Protein levels in human KASUMI-2 B-cell precursor acute lymphoblastic leukemia cells after triciribine or vehicle for 6 and 24 hours

KASUMI-2 is a human B-cell precursor acute lymphoblastic leukemia cell line. The cells were exposed to 1 µM triciribine or the DMSO vehicle, and whole-cell proteomes were collected at 6 and 24 hours. Triciribine is a purine nucleoside analog, usually described as an Akt inhibitor, although this study found no consistent suppression of Akt signalling. It needs adenosine kinase to phosphorylate it into its active monophosphate form.

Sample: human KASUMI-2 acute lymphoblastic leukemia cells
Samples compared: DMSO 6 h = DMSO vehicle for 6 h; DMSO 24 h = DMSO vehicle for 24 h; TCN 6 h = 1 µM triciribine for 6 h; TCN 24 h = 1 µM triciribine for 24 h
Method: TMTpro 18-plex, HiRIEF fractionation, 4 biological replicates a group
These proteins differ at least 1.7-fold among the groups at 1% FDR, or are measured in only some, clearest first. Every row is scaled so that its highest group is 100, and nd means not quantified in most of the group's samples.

gene_name,accession,name,DMSO 6 h,DMSO 24 h,TCN 6 h,TCN 24 h
MS4A1,P11836,B-lymphocyte antigen CD20,40,56,38,100
AK5,Q9Y6K8,Adenylate kinase isoenzyme 5,44,61,43,100
FOSL2,P15408,Fos-related antigen 2,39,42,55,100
SPX,Q9BT56,Spexin,53,41,100,36
ANXA1,P04083,Annexin A1,31,34,32,100
ITGA6,P23229,Integrin alpha-6,47,58,46,100
SPRY2,O43597,Protein sprouty homolog 2,48,68,54,100
DOCK4,Q8N1I0,Dedicator of cytokinesis protein 4,47,63,49,100
HLA-DPA1,P20036,"HLA class II histocompatibility antigen, DP alpha 1 chain",48,48,43,100
ATF3,P18847,Cyclic AMP-dependent transcription factor ATF-3,52,39,100,51
TOX,O94900,Thymocyte selection-associated high mobility group box protein TOX,52,78,46,100
SLC7A11,Q9UPY5,Cystine/glutamate transporter,48,45,72,100
CDKN1A,P38936,Cyclin-dependent kinase inhibitor 1,50,50,100,61
IL1B,P01584,Interleukin-1 beta,52,46,100,94
DUSP4,Q13115,Dual specificity protein phosphatase 4,63,56,85,100
FOXO6,A8MYZ6,Forkhead box protein O6,98,71,100,54
RPS6KA2,Q15349,Ribosomal protein S6 kinase alpha-2,45,48,53,100
RINL,Q6ZS11,Ras and Rab interactor-like protein,57,64,57,100
CYTIP,O60759,Cytohesin-interacting protein,67,86,55,100
PTPRCAP,Q14761,Protein tyrosine phosphatase receptor type C-associated protein,62,81,57,100
ZNF440,Q8IYI8,Zinc finger protein 440,56,55,57,100
MAFF,Q9ULX9,Transcription factor MafF,58,52,69,100

The cell-cycle inhibitor p21 (CDKN1A), ATF3 and interleukin-1 beta peak after 6 hours of treatment, consistent with an early stress response. By 24 hours, the cystine/glutamate transporter SLC7A11 rises, as do several surface and adhesion proteins, including CD20 (MS4A1), HLA-DPA1 and ITGA6, along with annexin A1, which suggests adaptive remodelling in surviving cells.